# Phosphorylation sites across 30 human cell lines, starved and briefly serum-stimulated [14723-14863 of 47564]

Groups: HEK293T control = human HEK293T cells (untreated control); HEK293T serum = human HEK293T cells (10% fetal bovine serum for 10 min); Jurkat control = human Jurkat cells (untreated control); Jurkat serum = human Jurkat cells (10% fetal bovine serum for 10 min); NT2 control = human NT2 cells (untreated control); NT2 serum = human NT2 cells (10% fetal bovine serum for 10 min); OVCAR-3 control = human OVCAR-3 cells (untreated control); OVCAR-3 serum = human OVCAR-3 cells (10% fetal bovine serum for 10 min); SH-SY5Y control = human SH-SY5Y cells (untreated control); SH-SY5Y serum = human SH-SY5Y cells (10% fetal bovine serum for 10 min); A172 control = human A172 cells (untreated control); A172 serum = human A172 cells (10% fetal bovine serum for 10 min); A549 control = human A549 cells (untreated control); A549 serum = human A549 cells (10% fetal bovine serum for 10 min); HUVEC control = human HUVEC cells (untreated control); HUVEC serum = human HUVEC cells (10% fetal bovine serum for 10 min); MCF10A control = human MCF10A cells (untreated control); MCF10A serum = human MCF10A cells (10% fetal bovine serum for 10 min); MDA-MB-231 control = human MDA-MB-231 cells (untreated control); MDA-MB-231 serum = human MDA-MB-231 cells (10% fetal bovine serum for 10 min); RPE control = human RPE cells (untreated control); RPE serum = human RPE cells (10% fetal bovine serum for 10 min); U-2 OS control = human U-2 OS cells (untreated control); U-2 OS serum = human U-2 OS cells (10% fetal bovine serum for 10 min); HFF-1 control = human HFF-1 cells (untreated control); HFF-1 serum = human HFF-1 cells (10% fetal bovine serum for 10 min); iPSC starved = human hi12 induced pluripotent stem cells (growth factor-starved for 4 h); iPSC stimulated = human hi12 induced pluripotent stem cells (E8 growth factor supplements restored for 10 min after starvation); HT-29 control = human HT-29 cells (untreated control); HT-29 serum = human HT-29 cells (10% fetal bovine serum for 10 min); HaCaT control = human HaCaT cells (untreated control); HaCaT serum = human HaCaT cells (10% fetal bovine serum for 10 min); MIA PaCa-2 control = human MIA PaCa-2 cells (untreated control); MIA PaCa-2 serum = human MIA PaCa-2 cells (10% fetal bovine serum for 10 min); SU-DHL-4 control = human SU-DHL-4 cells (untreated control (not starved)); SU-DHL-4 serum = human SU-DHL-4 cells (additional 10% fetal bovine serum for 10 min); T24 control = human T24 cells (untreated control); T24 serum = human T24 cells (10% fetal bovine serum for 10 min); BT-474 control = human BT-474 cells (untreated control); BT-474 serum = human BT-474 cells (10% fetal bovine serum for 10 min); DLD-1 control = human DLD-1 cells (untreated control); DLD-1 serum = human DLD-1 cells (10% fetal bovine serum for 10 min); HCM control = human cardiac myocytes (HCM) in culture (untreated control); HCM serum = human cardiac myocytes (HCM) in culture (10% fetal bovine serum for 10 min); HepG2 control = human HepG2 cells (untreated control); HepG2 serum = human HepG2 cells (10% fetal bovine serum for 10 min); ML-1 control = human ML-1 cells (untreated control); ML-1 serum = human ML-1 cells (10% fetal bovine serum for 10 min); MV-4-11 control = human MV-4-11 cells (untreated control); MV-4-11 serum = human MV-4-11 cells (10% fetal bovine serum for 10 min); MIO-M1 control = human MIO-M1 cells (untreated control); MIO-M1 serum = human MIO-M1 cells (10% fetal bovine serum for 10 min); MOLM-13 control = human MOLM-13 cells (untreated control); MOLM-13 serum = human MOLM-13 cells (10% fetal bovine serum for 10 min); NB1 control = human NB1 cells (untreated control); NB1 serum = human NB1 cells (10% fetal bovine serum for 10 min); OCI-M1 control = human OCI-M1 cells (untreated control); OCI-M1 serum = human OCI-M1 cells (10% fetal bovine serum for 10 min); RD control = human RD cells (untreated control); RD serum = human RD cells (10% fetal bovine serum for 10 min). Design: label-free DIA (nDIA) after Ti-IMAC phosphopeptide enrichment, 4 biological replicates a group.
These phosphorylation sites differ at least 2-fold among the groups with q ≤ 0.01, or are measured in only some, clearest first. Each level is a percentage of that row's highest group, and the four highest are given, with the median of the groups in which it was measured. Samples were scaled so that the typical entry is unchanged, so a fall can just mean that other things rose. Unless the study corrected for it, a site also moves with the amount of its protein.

Cytoplasmic dynein 1 light intermediate chain 2 (DYNC1LI2 S194) [O43237]: OVCAR-3 serum (100), A549 serum (86), A549 control (85), U-2 OS serum (76), median of 60 (34); Microtubule-associated protein 1A (MAP1A S2252) [P78559]: HFF-1 control (100), A172 control (48), A172 serum (47), HFF-1 serum (44), median of 24 (11); Chromatin assembly factor 1 subunit B (CHAF1B S458) [Q13112]: NT2 control (100), HEK293T control (95), T24 control (89), MIA PaCa-2 serum (68), median of 56 (35); Probable E3 ubiquitin-protein ligase HERC1 (HERC1 S2720) [Q15751]: HaCaT serum (100), MIO-M1 serum (77), ML-1 serum (74), MCF10A control (69), median of 60 (20); Sperm-associated antigen 1 (SPAG1 S418) [Q07617]: MDA-MB-231 control (100), A549 control (81), HT-29 control (76), HT-29 serum (72), median of 60 (21); Polyhomeotic-like protein 3 (PHC3 S298) [Q8NDX5]: BT-474 serum (100), BT-474 control (86), DLD-1 control (86), NB1 control (81), median of 42 (14); Histone RNA hairpin-binding protein (SLBP S182) [Q14493]: SU-DHL-4 control (100), SU-DHL-4 serum (88), OVCAR-3 control (44), OVCAR-3 serum (43), median of 58 (18); ATP-dependent RNA helicase DDX3Y (DDX3Y S74) [O15523]: ML-1 control (100), ML-1 serum (84), HEK293T control (76), NT2 control (57), median of 28 (18); Serine/threonine-protein kinase N1 (PKN1 S69) [Q16512]: MV-4-11 control (100), HUVEC serum (91), OCI-M1 control (89), HUVEC control (80), median of 60 (17); Serine/threonine-protein kinase SIK2 (SIK2 S587) [Q9H0K1]: MIO-M1 serum (100), HFF-1 control (98), MIO-M1 control (87), HCM control (83), median of 60 (37); Uncharacterized protein C14orf93 (C14orf93 S285) [Q9H972]: BT-474 control (100), BT-474 serum (81), MOLM-13 control (50), MOLM-13 serum (44), median of 46 (14); Ras and Rab interactor 1 (RIN1 S611) [Q13671]: HFF-1 serum (100), HFF-1 control (81), HCM serum (38), RPE serum (35), median of 16 (17); Na(+)/H(+) exchange regulatory cofactor NHE-RF1 (NHERF1 S2) [O14745]: A172 control (100), A172 serum (93), HT-29 serum (68), HT-29 control (66), median of 60 (14); CAP-Gly domain-containing linker protein 1 (CLIP1 S204) [P30622]: HFF-1 control (100), A549 serum (99), A549 control (98), HFF-1 serum (63), median of 60 (26); Transcription factor E2F5 (E2F5 T261) [Q15329]: iPSC starved (100), iPSC stimulated (79), Jurkat serum (11), NT2 control (7), median of 22 (1); Chloride channel CLIC-like protein 1 (CLCC1 S532) [Q96S66]: HEK293T control (100), HEK293T serum (92), OVCAR-3 control (84), T24 control (72), median of 48 (45); Nuclear receptor corepressor 1 (NCOR1 T1367) [O75376]: MV-4-11 control (100), MV-4-11 serum (92), HepG2 serum (91), HepG2 control (90), median of 60 (30).
Activated RNA polymerase II transcriptional coactivator p15 (SUB1 S118) [P53999]: MIA PaCa-2 serum (100), MIA PaCa-2 control (93), HepG2 control (79), HepG2 serum (66), median of 60 (33); Phosphoserine aminotransferase (PSAT1 S20) [Q9Y617]: DLD-1 control (100), iPSC starved (84), iPSC stimulated (74), HepG2 control (73), median of 18 (43); Nephrocystin-4 (NPHP4 S142) [O75161]: RPE control (100), RPE serum (92), HEK293T control (80), MIA PaCa-2 serum (80), median of 54 (30); Protein phosphatase 1 regulatory subunit 14A (PPP1R14A S136) [Q96A00]: A549 control (100), HCM control (85), A549 serum (76), HCM serum (68), median of 22 (16); Golgin subfamily A member 3 (GOLGA3 S983) [Q08378]: MIO-M1 serum (100), HFF-1 serum (98), HCM serum (55), RPE serum (39), median of 22 (5); Transcription initiation factor TFIID subunit 6 (TAF6 S653) [P49848]: SU-DHL-4 control (100), SU-DHL-4 serum (87), Jurkat serum (83), Jurkat control (83), median of 60 (34); Serine/arginine repetitive matrix protein 1 (SRRM1 T614) [Q8IYB3]: SU-DHL-4 control (100), SU-DHL-4 serum (97), HEK293T control (73), NT2 control (70), median of 60 (10); Cytoskeleton-associated protein 2 (CKAP2 T582) [Q8WWK9]: T24 serum (100), OVCAR-3 control (55), MIA PaCa-2 control (55), HaCaT control (51), median of 40 (10); Spindlin interactor and repressor of chromatin-binding protein (SPINDOC T49) [Q9BUA3]: NT2 control (100), NT2 serum (98), SH-SY5Y control (89), SH-SY5Y serum (73), median of 60 (34); Brefeldin A-inhibited guanine nucleotide-exchange protein 2 (ARFGEF2 S349) [Q9Y6D5]: SU-DHL-4 serum (100), SU-DHL-4 control (92), BT-474 serum (89), BT-474 control (81), median of 60 (22); Protein lin-54 homolog (LIN54 S264) [Q6MZP7]: SU-DHL-4 control (100), SU-DHL-4 serum (100), Jurkat control (49), T24 control (47), median of 58 (15); Ral guanine nucleotide dissociation stimulator-like 3 (RGL3 S591) [Q3MIN7]: OVCAR-3 serum (100), HT-29 serum (85), BT-474 serum (64), OVCAR-3 control (40), median of 18 (13); SUN domain-containing protein 1 (SUN1 S48) [O94901]: MIO-M1 control (100), MIA PaCa-2 control (72), MIA PaCa-2 serum (65), HaCaT control (59), median of 58 (18); Pre-mRNA cleavage complex 2 protein Pcf11 (PCF11 T535) [O94913]: OCI-M1 serum (100), OCI-M1 control (88), BT-474 control (83), DLD-1 serum (81), median of 46 (17); Focal adhesion kinase 1 (PTK2 S702) [Q05397]: MCF10A serum (100), HUVEC serum (85), ML-1 serum (75), A549 serum (63), median of 30 (17); Rhophilin-2 (RHPN2 T606) [Q8IUC4]: A549 serum (100), DLD-1 serum (96), A549 control (89), DLD-1 control (82), median of 46 (24); Cilia- and flagella-associated protein 36 (CFAP36 S253) [Q96G28]: HCM control (100), HCM serum (36), HEK293T control (28), RPE control (24), median of 34 (6).
Mis18-binding protein 1 (MIS18BP1 S1104) [Q6P0N0]: NT2 control (100), iPSC stimulated (98), MOLM-13 serum (97), iPSC starved (91), median of 56 (31); Nesprin-2 (SYNE2 S6389) [Q8WXH0]: MCF10A serum (100), MCF10A control (59), OVCAR-3 serum (29), T24 serum (29), median of 18 (6); Retinoblastoma-like protein 1 (RBL1 S640) [P28749]: MDA-MB-231 serum (100), MDA-MB-231 control (94), MOLM-13 serum (89), MV-4-11 serum (79), median of 60 (27); Ras-responsive element-binding protein 1 (RREB1 S161) [Q92766]: MOLM-13 control (100), MOLM-13 serum (99), OCI-M1 control (70), OCI-M1 serum (69), median of 58 (10); ATPase MORC2 (MORC2 S725) [Q9Y6X9]: OCI-M1 control (100), OCI-M1 serum (88), NT2 control (80), iPSC starved (76), median of 54 (19); Thrombospondin type-1 domain-containing protein 1 (THSD1 S463) [Q9NS62]: MIA PaCa-2 control (100), MIA PaCa-2 serum (81), T24 serum (47), HUVEC control (22), median of 26 (6); Protein HEXIM2 (HEXIM2 S14) [Q96MH2]: HepG2 control (100), HepG2 serum (81), A549 serum (69), A549 control (68), median of 56 (16); Protein kinase C and casein kinase substrate in neurons protein 3 (PACSIN3 S319) [Q9UKS6]: HaCaT control (100), HaCaT serum (97), HepG2 serum (94), HepG2 control (88), median of 60 (30); Lipolysis-stimulated lipoprotein receptor (LSR T453) [Q86X29]: DLD-1 serum (100), NT2 serum (66), iPSC stimulated (58), iPSC starved (56), median of 20 (10); Myosin-9 (MYH9 T869) [P35579]: HUVEC serum (100), HUVEC control (90), RPE serum (27), MIO-M1 serum (26), median of 14 (11); Dedicator of cytokinesis protein 7 (DOCK7 S180) [Q96N67]: MIA PaCa-2 serum (100), T24 serum (77), MIA PaCa-2 control (71), NT2 control (62), median of 60 (28); Spermatogenesis-defective protein 39 homolog (VIPAS39 S93) [Q9H9C1]: HFF-1 serum (100), HCM serum (60), HCM control (57), HUVEC serum (52), median of 60 (17); Pericentrin (PCNT S2214) [O95613]: MIO-M1 control (100), MIO-M1 serum (73), MOLM-13 control (61), MV-4-11 serum (60), median of 60 (20); Ankyrin-3 (ANK3 S1854) [Q12955]: HCM serum (100), OVCAR-3 control (40), OVCAR-3 serum (39), BT-474 serum (39), median of 10 (30); Protein 4.1 (EPB41 S674) [P11171]: SH-SY5Y control (100), HT-29 control (73), SH-SY5Y serum (70), HepG2 control (65), median of 50 (14); Protein phosphatase 1 regulatory subunit 12A (PPP1R12A S445) [O14974]: HFF-1 control (100), HFF-1 serum (94), RPE serum (62), RPE control (60), median of 60 (19); Anion exchange protein 2 (SLC4A2 S446) [P04920]: MOLM-13 control (100), MOLM-13 serum (76), MV-4-11 serum (73), MV-4-11 control (68), median of 38 (14).
Nucleolin (NCL S563) [P19338]: Jurkat serum (100), Jurkat control (97), HEK293T control (66), NT2 control (63), median of 60 (27); Ubiquitin carboxyl-terminal hydrolase 9X (USP9X S593) [Q93008]: HCM serum (100), HFF-1 serum (55), RPE serum (52), T24 serum (36), median of 44 (12); Stathmin-3 (STMN3 S68) [Q9NZ72]: NB1 control (100), NB1 serum (100), MIA PaCa-2 serum (64), HCM control (37), median of 26 (23); A-kinase anchor protein 13 (AKAP13 T815) [Q12802]: HaCaT control (100), SU-DHL-4 serum (89), HaCaT serum (71), SU-DHL-4 control (62), median of 52 (13); Protein phosphatase EYA4 (EYA4 S139) [O95677]: OVCAR-3 serum (100), NB1 serum (94), NB1 control (77), RD control (75), median of 18 (15); Stathmin (STMN1 S46) [P16949]: NT2 control (100), NT2 serum (89), MIA PaCa-2 serum (75), SH-SY5Y control (72), median of 60 (18); Glutamate receptor-interacting protein 1 (GRIP1 S996) [Q9Y3R0]: MV-4-11 serum (100), MV-4-11 control (77), MCF10A serum (66), BT-474 serum (44), median of 16 (9); Gremlin-2 (GREM2 S56) [Q9H772]: HFF-1 control (100), HFF-1 serum (94), T24 serum (37), T24 control (27), median of 16 (4); Transcription factor HIVEP2 (HIVEP2 S1050) [P31629]: NB1 serum (100), MCF10A control (99), MCF10A serum (82), HCM control (73), median of 52 (21); Nuclear transcription factor Y subunit alpha (NFYA S326) [P23511]: SU-DHL-4 serum (100), SU-DHL-4 control (60), HaCaT control (42), HaCaT serum (40), median of 60 (23); MAP kinase-activated protein kinase 5 (MAPKAPK5 S354) [Q8IW41]: SH-SY5Y serum (100), NB1 serum (69), SH-SY5Y control (66), ML-1 serum (58), median of 56 (20); Kinesin-like protein KIF23 (KIF23 S943) [Q02241]: HaCaT control (100), HaCaT serum (96), MIO-M1 serum (89), MIO-M1 control (80), median of 32 (27); Bcl-2-like protein 12 (BCL2L12 S158) [Q9HB09]: MIA PaCa-2 serum (100), SU-DHL-4 control (88), MIA PaCa-2 control (87), SU-DHL-4 serum (75), median of 60 (51); Pericentriolar material 1 protein (PCM1 S1318) [Q15154]: MV-4-11 control (100), MV-4-11 serum (98), MOLM-13 control (72), MOLM-13 serum (50), median of 34 (7); Disks large homolog 5 (DLG5 S972) [Q8TDM6]: MCF10A control (100), RPE serum (86), MCF10A serum (79), ML-1 serum (56), median of 48 (13); Protein cordon-bleu (COBL S284) [O75128]: BT-474 control (100), MCF10A control (77), BT-474 serum (69), RD control (69), median of 24 (9); Mitogen-activated protein kinase 6 (MAPK6 S665) [Q16659]: HUVEC control (100), MCF10A control (92), HUVEC serum (86), MCF10A serum (66), median of 60 (12).
Citron Rho-interacting kinase (CIT S1940) [O14578]: T24 control (100), HaCaT control (88), MIO-M1 control (75), ML-1 serum (72), median of 54 (33); Neurofibromin (NF1 S2802) [P21359]: HT-29 serum (100), HT-29 control (92), HFF-1 control (91), RPE control (77), median of 56 (40); Rho GTPase-activating protein 27 (ARHGAP27 S632) [Q6ZUM4]: HT-29 serum (100), HT-29 control (83), SU-DHL-4 control (41), HaCaT serum (40), median of 18 (13); Striated muscle preferentially expressed protein kinase (SPEG S313) [Q15772]: HFF-1 control (100), MIO-M1 control (94), HCM control (74), MIO-M1 serum (68), median of 38 (13); Zinc finger protein 318 (ZNF318 S2030) [Q5VUA4]: SU-DHL-4 control (100), SU-DHL-4 serum (99), MOLM-13 control (32), MOLM-13 serum (28), median of 56 (11); Bis(5'-adenosyl)-triphosphatase ENPP4 (ENPP4 T70) [Q9Y6X5]: U-2 OS serum (100), DLD-1 serum (98), U-2 OS control (93), DLD-1 control (85), median of 22 (19); 182 kDa tankyrase-1-binding protein (TNKS1BP1 S1621) [Q9C0C2]: HaCaT control (100), HaCaT serum (90), OVCAR-3 serum (62), OVCAR-3 control (50), median of 30 (4); PDZ domain-containing protein 2 (PDZD2 S675) [O15018]: MCF10A serum (100), MCF10A control (59), NB1 control (2), BT-474 control (2), median of 10 (1); Repressor of RNA polymerase III transcription MAF1 homolog (MAF1 S60) [Q9H063]: A172 serum (100), MOLM-13 serum (97), MOLM-13 control (94), MV-4-11 serum (77), median of 52 (18); Zinc finger CCCH domain-containing protein 18 (ZC3H18 S487) [Q86VM9]: MIA PaCa-2 serum (100), SU-DHL-4 control (100), SU-DHL-4 serum (97), MIA PaCa-2 control (81), median of 52 (36); Histone-lysine N-methyltransferase 2B (KMT2B T588) [Q9UMN6]: HT-29 control (100), RD control (86), SH-SY5Y control (84), HT-29 serum (83), median of 48 (47); 2-hydroxyacyl-CoA lyase 1 (HACL1 S192) [Q9UJ83]: RD control (100), MV-4-11 serum (92), MV-4-11 control (81), MOLM-13 control (56), median of 32 (11); Targeting protein for Xklp2 (TPX2 T369) [Q9ULW0]: T24 control (100), HT-29 control (54), BT-474 control (54), HaCaT control (52), median of 58 (27); GRAM domain-containing protein 2B (GRAMD2B S221) [Q96HH9]: MIO-M1 serum (100), MIO-M1 control (92), ML-1 control (33), ML-1 serum (32), median of 18 (17); Tensin-2 (TNS2 Y483) [Q63HR2]: HFF-1 serum (100), HFF-1 control (96), HUVEC serum (60), HUVEC control (55), median of 32 (13); tRNA-dihydrouridine(20) synthase [NAD(P)+]-like (DUS2 S488) [Q9NX74]: U-2 OS serum (100), U-2 OS control (74), A549 control (53), A549 serum (48), median of 48 (10); Nuclear distribution protein nudE-like 1 (NDEL1 T219) [Q9GZM8]: NB1 serum (100), NB1 control (91), HFF-1 serum (49), HCM serum (37), median of 40 (13).
ATP synthase mitochondrial F1 complex assembly factor 1 (ATPAF1 S40) [Q5TC12]: DLD-1 control (100), Jurkat serum (99), MIA PaCa-2 control (78), NT2 control (78), median of 52 (10); CCR4-NOT transcription complex subunit 10 (CNOT10 S521) [Q9H9A5]: SH-SY5Y control (100), SH-SY5Y serum (79), T24 control (68), MIA PaCa-2 serum (66), median of 28 (32); G2 and S phase-expressed protein 1 (GTSE1 S476) [Q9NYZ3]: U-2 OS serum (100), DLD-1 serum (83), ML-1 serum (63), MCF10A serum (60), median of 34 (10); Junctional cadherin 5-associated protein (JCAD S694) [Q9P266]: HFF-1 serum (100), HFF-1 control (69), MIO-M1 serum (26), HUVEC serum (25), median of 16 (9); Transcriptional regulator protein Pur-beta (PURB S101) [Q96QR8]: U-2 OS serum (100), U-2 OS control (63), RD serum (46), OCI-M1 serum (45), median of 32 (21); MAP7 domain-containing protein 3 (MAP7D3 S490) [Q8IWC1]: MDA-MB-231 serum (100), MDA-MB-231 control (57), MCF10A serum (53), RPE serum (52), median of 36 (5); Na(+)/H(+) exchange regulatory cofactor NHE-RF1 (NHERF1 S269) [O14745]: A172 control (100), A172 serum (97), HT-29 control (63), HT-29 serum (60), median of 60 (13); Small nuclear ribonucleoprotein Sm D3 (SNRPD3 S66) [P62318]: SU-DHL-4 control (100), SU-DHL-4 serum (96), iPSC starved (38), iPSC stimulated (36), median of 34 (4); CTTNBP2 N-terminal-like protein (CTTNBP2NL S592) [Q9P2B4]: HUVEC control (100), RD serum (88), RD control (83), U-2 OS control (68), median of 40 (23); STARD3 N-terminal-like protein (STARD3NL S193) [O95772]: HCM control (100), HCM serum (86), U-2 OS control (49), HUVEC serum (47), median of 60 (21); Cell division cycle-associated protein 3 (CDCA3 S87) [Q99618]: NB1 serum (100), NB1 control (86), MDA-MB-231 control (85), NT2 control (74), median of 60 (33); Glutamine--fructose-6-phosphate aminotransferase [isomerizing] 2 (GFPT2 S202) [O94808]: ML-1 control (100), HepG2 serum (98), ML-1 serum (87), MIO-M1 control (83), median of 44 (26); Vasodilator-stimulated phosphoprotein (VASP T335) [P50552]: HCM serum (100), MV-4-11 serum (88), MV-4-11 control (86), HFF-1 serum (78), median of 54 (17); M-phase-specific PLK1-interacting protein (MPLKIP S133) [Q8TAP9]: OCI-M1 serum (100), BT-474 serum (93), MOLM-13 serum (77), OCI-M1 control (77), median of 60 (19); Mitogen-activated protein kinase kinase kinase 1 (MAP3K1 S137) [Q13233]: MV-4-11 serum (100), MV-4-11 control (99), NB1 serum (96), NB1 control (86), median of 28 (35); Coatomer subunit beta (COPB1 S933) [P53618]: MCF10A control (100), MDA-MB-231 serum (93), MCF10A serum (85), HCM control (67), median of 54 (19); Serine/threonine-protein kinase BRSK1 (BRSK1 S399) [Q8TDC3]: NB1 serum (100), SH-SY5Y control (85), NB1 control (83), SH-SY5Y serum (57), median of 24 (12).
Protein capicua homolog (CIC S1648) [Q96RK0]: HFF-1 serum (100), MIO-M1 serum (91), RPE serum (77), ML-1 serum (75), median of 60 (16); Nuclear receptor corepressor 2 (NCOR2 S2223) [Q9Y618]: A172 serum (100), A172 control (95), U-2 OS serum (91), U-2 OS control (88), median of 60 (34); Protein BANP (BANP S90) [Q8N9N5]: SU-DHL-4 control (100), SU-DHL-4 serum (75), DLD-1 control (74), Jurkat control (70), median of 58 (21); Secretory carrier-associated membrane protein 3 (SCAMP3 S76) [O14828]: NB1 serum (100), NB1 control (93), MIA PaCa-2 serum (80), HaCaT control (60), median of 60 (14); Neurolysin, mitochondrial (NLN S32) [Q9BYT8]: BT-474 serum (100), iPSC stimulated (98), ML-1 serum (95), iPSC starved (93), median of 60 (35); Coiled-coil domain-containing protein 177 (CCDC177 S304) [Q9NQR7]: NB1 control (100), NB1 serum (89), NT2 control (88), NT2 serum (80), median of 16 (9); Myoferlin (MYOF T548) [Q9NZM1]: HaCaT control (100), HaCaT serum (76), RPE control (60), RPE serum (53), median of 36 (19); Rho GTPase-activating protein 29 (ARHGAP29 S519) [Q52LW3]: OVCAR-3 control (100), OVCAR-3 serum (97), HUVEC control (86), HUVEC serum (81), median of 50 (17); TELO2-interacting protein 1 homolog (TTI1 S459) [O43156]: OCI-M1 control (100), OCI-M1 serum (99), Jurkat serum (79), Jurkat control (78), median of 50 (11); Excitatory amino acid transporter 1 (SLC1A3 S512) [P43003]: MCF10A serum (100), HEK293T serum (95), HaCaT control (85), MCF10A control (83), median of 18 (15); Poly [ADP-ribose] polymerase 1 (PARP1 T368) [P09874]: SU-DHL-4 control (100), SU-DHL-4 serum (91), NT2 control (36), HEK293T serum (34), median of 60 (12); Cadherin EGF LAG seven-pass G-type receptor 2 (CELSR2 S2665) [Q9HCU4]: ML-1 serum (100), ML-1 control (96), HaCaT control (74), HaCaT serum (73), median of 24 (15); Proline-rich protein 12 (PRR12 S915) [Q9ULL5]: SH-SY5Y control (100), NT2 control (98), HEK293T control (86), Jurkat control (77), median of 56 (19); Epithelial splicing regulatory protein 2 (ESRP2 S573) [Q9H6T0]: HT-29 serum (100), HT-29 control (80), HaCaT control (32), DLD-1 control (32), median of 20 (12); RelA-associated inhibitor (PPP1R13L S282) [Q8WUF5]: HT-29 control (100), HT-29 serum (80), U-2 OS control (73), MCF10A control (58), median of 24 (32); E3 ubiquitin-protein ligase ZNRF2 (ZNRF2 S89) [Q8NHG8]: ML-1 control (100), ML-1 serum (58), RD control (41), RD serum (41), median of 36 (6); Transcription regulator protein BACH1 (BACH1 S445) [O14867]: HaCaT control (100), OVCAR-3 control (83), MIA PaCa-2 control (81), HT-29 serum (81), median of 20 (63).
Transcription factor Gibbin (AHDC1 S1549) [Q5TGY3]: MV-4-11 serum (100), MIO-M1 serum (97), RD control (97), ML-1 serum (95), median of 60 (33); Band 4.1-like protein 2 (EPB41L2 S386) [O43491]: HepG2 serum (100), HepG2 control (98), MIO-M1 serum (43), MIO-M1 control (42), median of 50 (20); Solute carrier family 45 member 4 (SLC45A4 S454) [Q5BKX6]: HT-29 serum (100), HT-29 control (81), iPSC stimulated (66), iPSC starved (57), median of 38 (10); LIM domain-binding protein 1 (LDB1 S302) [Q86U70]: SH-SY5Y control (100), RD serum (97), RD control (95), SH-SY5Y serum (93), median of 60 (26); Protein IWS1 homolog (IWS1 S196) [Q96ST2]: MIA PaCa-2 control (100), Jurkat control (82), SU-DHL-4 serum (71), T24 serum (69), median of 30 (3); Striated muscle preferentially expressed protein kinase (SPEG T375) [Q15772]: HFF-1 control (100), HCM control (79), HCM serum (53), RD control (53), median of 24 (17); Coordinator of PRMT5 and differentiation stimulator (COPRS S31) [Q9NQ92]: HCM serum (100), HCM control (87), Jurkat serum (36), HT-29 control (33), median of 12 (32); GEM-interacting protein (GMIP S437) [Q9P107]: OCI-M1 serum (100), OCI-M1 control (82), MV-4-11 serum (66), MV-4-11 control (64), median of 60 (12); Apoptosis-associated speck-like protein containing a CARD (PYCARD S46) [Q9ULZ3]: MOLM-13 serum (100), MOLM-13 control (87), MV-4-11 serum (74), MV-4-11 control (51), median of 20 (12); Splicing factor 3B subunit 1 (SF3B1 T207) [O75533]: HEK293T control (100), SH-SY5Y control (99), MIA PaCa-2 control (98), SH-SY5Y serum (92), median of 60 (37); DENN domain-containing protein 2B (DENND2B S531) [P78524]: RD serum (100), RD control (90), A172 serum (44), A172 control (39), median of 34 (8); RanBP2-like and GRIP domain-containing protein 4 (RGPD4 T800) [Q7Z3J3]: NT2 control (100), HEK293T control (97), iPSC starved (86), HEK293T serum (80), median of 60 (38); Bridge-like lipid transfer protein family member 1 (BLTP1 S1323) [Q2LD37]: HT-29 serum (100), HT-29 control (80), HFF-1 control (76), T24 serum (47), median of 46 (14); Kinesin light chain 4 (KLC4 S460) [Q9NSK0]: HepG2 serum (100), HT-29 serum (94), HT-29 control (91), HepG2 control (88), median of 60 (24); Retinal dehydrogenase 2 (ALDH1A2 T284) [O94788]: A549 control (100), A549 serum (96), HFF-1 control (24), HFF-1 serum (19), median of 14 (6); Telomere-associated protein RIF1 (RIF1 S782) [Q5UIP0]: Jurkat serum (100), Jurkat control (96), iPSC starved (95), A549 control (94), median of 60 (44); Plakophilin-4 (PKP4 Y1094) [Q99569]: MCF10A control (100), MCF10A serum (58), HT-29 control (35), HT-29 serum (21), median of 20 (8).
E3 ubiquitin-protein ligase RNF31 (RNF31 S268) [Q96EP0]: HepG2 serum (100), HepG2 control (97), HCM control (94), ML-1 control (88), median of 34 (29); Coronin-1C (CORO1C S187) [Q9ULV4]: RPE control (100), MCF10A control (43), HCM serum (33), RPE serum (33), median of 18 (12); Probable JmjC domain-containing histone demethylation protein 2C (JMJD1C S617) [Q15652]: SU-DHL-4 serum (100), iPSC starved (77), SU-DHL-4 control (76), NT2 control (65), median of 60 (14); Mitoguardin 2 (MIGA2 T273) [Q7L4E1]: HUVEC serum (100), HUVEC control (96), HEK293T serum (84), BT-474 control (72), median of 48 (19); Zinc finger protein PLAGL2 (PLAGL2 S273) [Q9UPG8]: HepG2 serum (100), HepG2 control (82), MV-4-11 control (31), Jurkat serum (29), median of 34 (10).